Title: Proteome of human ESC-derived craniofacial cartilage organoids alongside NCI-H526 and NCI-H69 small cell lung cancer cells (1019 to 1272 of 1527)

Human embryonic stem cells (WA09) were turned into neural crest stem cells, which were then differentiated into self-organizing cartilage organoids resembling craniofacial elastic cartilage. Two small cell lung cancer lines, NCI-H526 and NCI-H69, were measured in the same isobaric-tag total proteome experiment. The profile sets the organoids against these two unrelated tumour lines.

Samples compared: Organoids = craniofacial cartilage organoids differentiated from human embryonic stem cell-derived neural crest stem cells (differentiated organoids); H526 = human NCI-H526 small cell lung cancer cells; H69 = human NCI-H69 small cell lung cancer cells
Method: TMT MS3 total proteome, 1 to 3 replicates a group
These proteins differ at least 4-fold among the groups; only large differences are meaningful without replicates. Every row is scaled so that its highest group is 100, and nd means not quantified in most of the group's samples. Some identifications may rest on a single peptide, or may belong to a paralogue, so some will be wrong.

symbol	accession	protein	Organoids	H526	H69
FAM50A	Q14320	Protein FAM50A	13	100	38
CWC15	Q9P013	Spliceosome-associated protein CWC15 homolog	5	100	58
STMN1	P16949	Stathmin	17	100	89
HLA-DRB1	P01911	HLA class II histocompatibility antigen, DRB1 beta chain	100	5	5
PITHD1	Q9GZP4	PITH domain-containing protein 1	22	100	67
HMGA2	P52926	High mobility group protein HMGI-C	100	5	4
RPRD2	Q5VT52	Regulation of nuclear pre-mRNA domain-containing protein 2	17	100	58
POLR2G	P62487	DNA-directed RNA polymerase II subunit RPB7	20	100	79
INSM1	Q01101	Insulinoma-associated protein 1	2	19	100
FDX1	P10109	Adrenodoxin, mitochondrial	19	100	85
NOL4	O94818	Nucleolar protein 4	3	20	100
SNX17	Q15036	Sorting nexin-17	100	13	14
EPDR1	Q9UM22	Mammalian ependymin-related protein 1	100	48	6
KNOP1	Q1ED39	Lysine-rich nucleolar protein 1	15	76	100
RAB32	Q13637	Ras-related protein Rab-32	100	6	7
PRKCB	P05771	Protein kinase C beta type	39	9	100
BUB1B	O60566	Mitotic checkpoint serine/threonine-protein kinase BUB1 beta	17	48	100
ATP6AP2	O75787	Renin receptor	100	15	26
MXRA7	P84157	Matrix-remodeling-associated protein 7	100	32	24
CCDC80	Q76M96	Coiled-coil domain-containing protein 80	100	2	2
EMILIN3	Q9NT22	EMILIN-3	100	4	<1
CHST11	Q9NPF2	Carbohydrate sulfotransferase 11	100	4	2
IREB2	P48200	Iron-responsive element-binding protein 2	25	100	59
UBE2T	Q9NPD8	Ubiquitin-conjugating enzyme E2 T	11	22	100
ANTXR2	P58335	Anthrax toxin receptor 2	100	6	8
SSTR2	P30874	Somatostatin receptor type 2	12	2	100
C1QTNF4	Q9BXJ3	Complement C1q tumor necrosis factor-related protein 4	100	1	<1
PYGO2	Q9BRQ0	Pygopus homolog 2	10	100	33
ZNF622	Q969S3	Cytoplasmic 60S subunit biogenesis factor ZNF622	22	48	100
THBS4	P35443	Thrombospondin-4	100	32	19
SNRPC	P09234	U1 small nuclear ribonucleoprotein C	13	100	70
FUNDC2	Q9BWH2	FUN14 domain-containing protein 2	35	100	21
ACY1	Q03154	Aminoacylase-1	48	100	20
MBD2	Q9UBB5	Methyl-CpG-binding domain protein 2	15	69	100
UBXN7	O94888	UBX domain-containing protein 7	19	71	100
SLC44A2	Q8IWA5	Choline transporter-like protein 2	100	17	9
NRP1	O14786	Neuropilin-1	100	7	32
HDDC2	Q7Z4H3	5'-deoxynucleotidase HDDC2	25	25	100
PTBP1	P26599	Polypyrimidine tract-binding protein 1	24	90	100
NOP53	Q9NZM5	Ribosome biogenesis protein NOP53	11	37	100
MGAT1	P26572	Alpha-1,3-mannosyl-glycoprotein 2-beta-N-acetylglucosaminyltransferase	100	11	16
ITIH5	Q86UX2	Inter-alpha-trypsin inhibitor heavy chain H5	100	5	6
OR1M1	Q8NGA1	Olfactory receptor 1M1	100	4	6
LIPA	P38571	Lysosomal acid lipase/cholesteryl ester hydrolase	100	7	4
RASA2	Q15283	Ras GTPase-activating protein 2	100	40	24
TIMP2	P16035	Metalloproteinase inhibitor 2	100	3	5
SLC2A3	P11169	Solute carrier family 2, facilitated glucose transporter member 3	100	3	1
ARHGAP32	A7KAX9	Rho GTPase-activating protein 32	23	100	55
KCTD12	Q96CX2	BTB/POZ domain-containing protein KCTD12	100	8	33
MTHFR	P42898	Methylenetetrahydrofolate reductase (NADPH)	100	19	26
CDCA7L	Q96GN5	Cell division cycle-associated 7-like protein	14	37	100
SCARB1	Q8WTV0	Scavenger receptor class B member 1	40	11	100
ACAD11	Q709F0	Acyl-CoA dehydrogenase family member 11	100	13	11
SFXN2	Q96NB2	Sideroflexin-2	11	100	22
CELF2	O95319	CUGBP Elav-like family member 2	94	100	11
NIBAN1	Q9BZQ8	Protein Niban 1	100	11	3
NOL7	Q9UMY1	U3 small nucleolar RNA-associated protein NOL7	18	93	100
COL15A1	P39059	Collagen alpha-1(XV) chain	100	2	2
RPS28	P62857	Small ribosomal subunit protein eS28	12	100	56
PPM1F	P49593	Protein phosphatase 1F	100	25	52
BIN1	O00499	Myc box-dependent-interacting protein 1	100	52	4
SDHAF4	Q5VUM1	Succinate dehydrogenase assembly factor 4, mitochondrial	100	24	19
DNAJC9	Q8WXX5	DnaJ homolog subfamily C member 9	19	100	95
SS18	Q15532	Protein SSXT	14	47	100
SSNA1	O43805	Microtubule nucleation factor SSNA1	23	20	100
ITGB8	P26012	Integrin beta-8	100	6	10
SORBS2	O94875	Sorbin and SH3 domain-containing protein 2	18	100	4
BICD1	Q96G01	Protein bicaudal D homolog 1	70	23	100
MMP2	P08253	72 kDa type IV collagenase	100	2	4
SFRP2	Q96HF1	Secreted frizzled-related protein 2	100	3	4
MVP	Q14764	Major vault protein	100	16	9
STX3	Q13277	Syntaxin-3	7	75	100
ARL4C	P56559	ADP-ribosylation factor-like protein 4C	100	4	17
EFHD1	Q9BUP0	EF-hand domain-containing protein D1	6	8	100
TNS3	Q68CZ2	Tensin-3	100	17	56
CLPTM1	O96005	Putative lipid scramblase CLPTM1	100	19	19
TCEA3	O75764	Transcription elongation factor A protein 3	8	5	100
SUMO2	P61956	Small ubiquitin-related modifier 2	14	97	100
ATP2A1	O14983	Sarcoplasmic/endoplasmic reticulum calcium ATPase 1	10	64	100
TCF20	Q9UGU0	Transcription factor 20	16	73	100
SRCIN1	Q9C0H9	SRC kinase signaling inhibitor 1	24	89	100
PRG4	Q92954	Proteoglycan 4	100	2	3
ANO10	Q9NW15	Anoctamin-10	100	21	4
STON2	Q8WXE9	Stonin-2	26	24	100
AHNAK2	Q8IVF2	Protein AHNAK2	100	19	3
METTL14	Q9HCE5	N(6)-adenosine-methyltransferase non-catalytic subunit METTL14	21	100	62
GNG2	P59768	Guanine nucleotide-binding protein G(I)/G(S)/G(O) subunit gamma-2	40	4	100
DNM1	Q05193	Dynamin-1	100	74	13
ASRGL1	Q7L266	Isoaspartyl peptidase/L-asparaginase	8	35	100
WNT3	P56703	Proto-oncogene Wnt-3	100	3	2
BCL9	O00512	B-cell CLL/lymphoma 9 protein	12	100	21
CSRP2	Q16527	Cysteine and glycine-rich protein 2	100	20	11
CST3	P01034	Cystatin-C	100	35	22
ZNRD2	O60232	Protein ZNRD2	14	100	99
MAZ	P56270	Myc-associated zinc finger protein	12	55	100
CPS1	P31327	Carbamoyl-phosphate synthase [ammonia], mitochondrial	100	10	8
CHPF	Q8IZ52	Chondroitin sulfate synthase 2	100	17	19
STXBP6	Q8NFX7	Syntaxin-binding protein 6	33	4	100
NUDT19	A8MXV4	Acyl-coenzyme A diphosphatase NUDT19	13	100	8
DIAPH2	O60879	Protein diaphanous homolog 2	100	44	5
FAM76B	Q5HYJ3	Protein FAM76B	22	94	100
SEC14L2	O76054	SEC14-like protein 2	100	68	20
KANK2	Q63ZY3	KN motif and ankyrin repeat domain-containing protein 2	100	8	26
STX1B	P61266	Syntaxin-1B	100	7	3
BSCL2	Q96G97	Seipin	100	22	18
PIP5K1C	O60331	Phosphatidylinositol 4-phosphate 5-kinase type-1 gamma	100	15	34
SMYD2	Q9NRG4	N-lysine methyltransferase SMYD2	23	12	100
RAB9A	P51151	Ras-related protein Rab-9A	100	21	24
NEDD4	P46934	E3 ubiquitin-protein ligase NEDD4	65	15	100
TMLHE	Q9NVH6	Trimethyllysine dioxygenase, mitochondrial	100	86	11
TCF4	P15884	Transcription factor 4	12	14	100
NRP2	O60462	Neuropilin-2	100	8	31
TMEM43	Q9BTV4	Transmembrane protein 43	100	14	16
RRAGC	Q9HB90	Ras-related GTP-binding protein C	100	25	16
KLHL41	O60662	Kelch-like protein 41	100	13	63
UBL4A	P11441	Ubiquitin-like protein 4A	22	81	100
DNAJC12	Q9UKB3	DnaJ homolog subfamily C member 12	22	69	100
UBQLN2	Q9UHD9	Ubiquilin-2	20	68	100
CMC4	P56277	Cx9C motif-containing protein 4	20	100	59
SPDL1	Q96EA4	Protein Spindly	19	15	100
SLC25A24	Q6NUK1	Mitochondrial adenyl nucleotide antiporter SLC25A24	100	32	21
LPGAT1	Q92604	Acyl-CoA:lysophosphatidylglycerol acyltransferase 1	17	15	100
OSTC	Q9NRP0	Oligosaccharyltransferase complex subunit OSTC	100	56	20
CNRIP1	Q96F85	CB1 cannabinoid receptor-interacting protein 1	100	9	12
CELSR2	Q9HCU4	Cadherin EGF LAG seven-pass G-type receptor 2	100	13	21
MAGEA9	P43362	Melanoma-associated antigen 9	5	67	100
CYP1B1	Q16678	Cytochrome P450 1B1	100	8	8
TMSB10	P63313	Thymosin beta-10	100	20	97
MAN1B1	Q9UKM7	Endoplasmic reticulum mannosyl-oligosaccharide 1,2-alpha-mannosidase	100	25	34
BCAM	P50895	Basal cell adhesion molecule	21	100	4
ADAMTSL1	Q8N6G6	ADAMTS-like protein 1	100	<1	4
NCK2	O43639	Cytoplasmic protein NCK2	45	100	24
STMN4	Q9H169	Stathmin-4	15	100	62
SPTY2D1	Q68D10	Protein SPT2 homolog	23	100	49
IRS2	Q9Y4H2	Insulin receptor substrate 2	36	100	12
CD276	Q5ZPR3	CD276 antigen	100	20	2
TOM1L1	O75674	TOM1-like protein 1	13	100	36
RBM42	Q9BTD8	RNA-binding protein 42	20	100	65
ACADS	P16219	Short-chain specific acyl-CoA dehydrogenase, mitochondrial	40	100	18
GPALPP1	Q8IXQ4	GPALPP motifs-containing protein 1	7	100	34
THBS3	P49746	Thrombospondin-3	100	10	22
RNF13	O43567	E3 ubiquitin-protein ligase RNF13	100	28	20
KRTCAP2	Q8N6L1	Dolichyl-diphosphooligosaccharide--protein glycosyltransferase subunit KCP2	100	47	21
SAT2	Q96F10	Thialysine N-epsilon-acetyltransferase	100	3	4
EPHA3	P29320	Ephrin type-A receptor 3	100	2	1
IFT80	Q9P2H3	Intraflagellar transport protein 80 homolog	100	46	23
MAVS	Q7Z434	Mitochondrial antiviral-signaling protein	21	100	73
QSOX1	O00391	Sulfhydryl oxidase 1	100	38	17
PTPRS	Q13332	Receptor-type tyrosine-protein phosphatase S	100	12	13
STK26	Q9P289	Serine/threonine-protein kinase 26	100	85	17
EHD3	Q9NZN3	EH domain-containing protein 3	100	32	23
KANK1	Q14678	KN motif and ankyrin repeat domain-containing protein 1	100	13	16
HLA-DQA2	P01906	HLA class II histocompatibility antigen, DQ alpha 2 chain	100	4	5
ZNF148	Q9UQR1	Zinc finger protein 148	19	100	54
BDH2	Q9BUT1	Dehydrogenase/reductase SDR family member 6	100	6	3
SCRG1	O75711	Scrapie-responsive protein 1	100	3	5
DNASE2	O00115	Deoxyribonuclease-2-alpha	100	19	52
CAMSAP2	Q08AD1	Calmodulin-regulated spectrin-associated protein 2	69	14	100
TDRKH	Q9Y2W6	Tudor and KH domain-containing protein	15	100	43
PLCB1	Q9NQ66	1-phosphatidylinositol 4,5-bisphosphate phosphodiesterase beta-1	42	12	100
COL4A1	P02462	Collagen alpha-1(IV) chain	100	13	<1
TNMD	Q9H2S6	Tenomodulin	100	<1	<1
GJA1	P17302	Gap junction alpha-1 protein	100	10	27
RFTN1	Q14699	Raftlin	96	5	100
CDH2	P19022	Cadherin-2	100	18	23
CKMT2	P17540	Creatine kinase S-type, mitochondrial	10	100	80
PTGIS	Q16647	Prostacyclin synthase	100	1	1
ADGRG1	Q9Y653	Adhesion G-protein coupled receptor G1	100	19	21
PLCB3	Q01970	1-phosphatidylinositol 4,5-bisphosphate phosphodiesterase beta-3	25	100	77
KRAS	P01116	GTPase KRas	100	25	30
MAGED1	Q9Y5V3	Melanoma-associated antigen D1	100	46	22
VAMP8	Q9BV40	Vesicle-associated membrane protein 8	4	100	8
ACOX3	O15254	Peroxisomal acyl-coenzyme A oxidase 3	100	32	8
OTULINL	Q9NUU6	Inactive ubiquitin thioesterase OTULINL	16	12	100
METTL3	Q86U44	N(6)-adenosine-methyltransferase catalytic subunit METTL3	24	100	74
RRAGD	Q9NQL2	Ras-related GTP-binding protein D	100	19	34
GLB1L2	Q8IW92	Beta-galactosidase-1-like protein 2	8	71	100
CHEK1	O14757	Serine/threonine-protein kinase Chk1	14	100	56
TMEM231	Q9H6L2	Transmembrane protein 231	100	7	3
SPAG5	Q96R06	Sperm-associated antigen 5	20	41	100
TOR1B	O14657	Torsin-1B	100	17	51
CEMIP2	Q9UHN6	Cell surface hyaluronidase CEMIP2	100	42	19
PEPD	P12955	Xaa-Pro dipeptidase	69	100	16
NOL4L	Q96MY1	Nucleolar protein 4-like	10	100	57
POLE2	P56282	DNA polymerase epsilon subunit 2	17	62	100
UROD	P06132	Uroporphyrinogen decarboxylase	50	100	20
LRCH2	Q5VUJ6	Leucine-rich repeat and calponin homology domain-containing protein 2	90	100	13
SYNE1	Q8NF91	Nesprin-1	100	9	22
CEMIP	Q8WUJ3	Cell migration-inducing and hyaluronan-binding protein	100	4	12
AMN1	Q8IY45	Protein AMN1 homolog	11	8	100
RALB	P11234	Ras-related protein Ral-B	100	93	18
ABHD16A	O95870	Phosphatidylserine lipase ABHD16A	100	23	46
PSTPIP2	Q9H939	Proline-serine-threonine phosphatase-interacting protein 2	33	21	100
DPF2	Q92785	Zinc finger protein ubi-d4	14	100	52
ISG20L2	Q9H9L3	Interferon-stimulated 20 kDa exonuclease-like 2	15	100	45
ZYX	Q15942	Zyxin	100	8	26
CHAF1A	Q13111	Chromatin assembly factor 1 subunit A	11	25	100
TTC39C	Q8N584	Tetratricopeptide repeat protein 39C	11	40	100
SPINDOC	Q9BUA3	Spindlin interactor and repressor of chromatin-binding protein	10	36	100
MELK	Q14680	Maternal embryonic leucine zipper kinase	18	26	100
CLDN11	O75508	Claudin-11	2	100	32
CTSH	P09668	Pro-cathepsin H	100	77	3
COLGALT2	Q8IYK4	Procollagen galactosyltransferase 2	100	21	37
YTHDF2	Q9Y5A9	YTH domain-containing family protein 2	24	100	74
THY1	P04216	Thy-1 membrane glycoprotein	100	38	5
GPC2	Q8N158	Glypican-2	100	9	7
LIMK1	P53667	LIM domain kinase 1	100	23	20
NT5E	P21589	5'-nucleotidase	100	4	5
CREB1	P16220	Cyclic AMP-responsive element-binding protein 1	21	100	68
SAMD1	Q6SPF0	Sterile alpha motif domain-containing protein 1	25	80	100
RAP2B	P61225	Ras-related protein Rap-2b	100	4	95
TBC1D4	O60343	TBC1 domain family member 4	22	100	78
CELF4	Q9BZC1	CUGBP Elav-like family member 4	17	10	100
RBM38	Q9H0Z9	RNA-binding protein 38	9	100	11
RND3	P61587	Rho-related GTP-binding protein RhoE	100	9	13
FAM221A	A4D161	Protein FAM221A	13	61	100
DOCK11	Q5JSL3	Dedicator of cytokinesis protein 11	79	10	100
MTUS1	Q9ULD2	Microtubule-associated tumor suppressor 1	7	100	40
PRKG2	Q13237	cGMP-dependent protein kinase 2	100	1	3
SPARCL1	Q14515	SPARC-like protein 1	100	<1	<1
UQCR10	Q9UDW1	Cytochrome b-c1 complex subunit 9	22	100	82
FABP4	P15090	Fatty acid-binding protein, adipocyte	100	6	10
PCSK1	P29120	Neuroendocrine convertase 1	76	18	100
CDH1	P12830	Cadherin-1	1	100	13
CKAP2	Q8WWK9	Cytoskeleton-associated protein 2	22	75	100
OCC1	Q8TAD7	Overexpressed in colon carcinoma 1 protein	14	5	100
ITGB3	P05106	Integrin beta-3	100	34	22
CTNNAL1	Q9UBT7	Alpha-catulin	31	16	100
WLS	Q5T9L3	Protein wntless homolog	100	6	12
ATF7IP	Q6VMQ6	Activating transcription factor 7-interacting protein 1	16	53	100
CLIC6	Q96NY7	Chloride intracellular channel protein 6	100	9	16
C9orf78	Q9NZ63	Splicing factor C9orf78	20	100	99
GKAP1	Q5VSY0	G kinase-anchoring protein 1	9	16	100
GPR89B	P0CG08	Golgi pH regulator B	35	100	21
PACS1	Q6VY07	Phosphofurin acidic cluster sorting protein 1	100	51	14
RENBP	P51606	N-acylglucosamine 2-epimerase	100	17	5
MLX	Q9UH92	Max-like protein X	17	100	57
SNX18	Q96RF0	Sorting nexin-18	100	5	23
ERAP1	Q9NZ08	Endoplasmic reticulum aminopeptidase 1	100	24	51
CTSB	P07858	Cathepsin B	100	8	9
MTARC2	Q969Z3	Mitochondrial amidoxime reducing component 2	100	60	8
KBTBD6	Q86V97	Kelch repeat and BTB domain-containing protein 6	50	100	15
FKBP14	Q9NWM8	Peptidyl-prolyl cis-trans isomerase FKBP14	100	9	33
MAN2A2	P49641	Alpha-mannosidase 2x	100	36	19
ASF1A	Q9Y294	Histone chaperone ASF1A	23	75	100
CDCP1	Q9H5V8	CUB domain-containing protein 1	10	100	95
CCN2	P29279	CCN family member 2	100	2	2
COLEC12	Q5KU26	Collectin-12	100	5	3
LMAN2L	Q9H0V9	VIP36-like protein	100	27	18
TSPYL5	Q86VY4	Testis-specific Y-encoded-like protein 5	2	40	100
TYMS	P04818	Thymidylate synthase	62	17	100
ALYREF	Q86V81	THO complex subunit 4	14	87	100
RSL24D1	Q9UHA3	Probable ribosome biogenesis protein RLP24	23	50	100
SRFBP1	Q8NEF9	Serum response factor-binding protein 1	16	56	100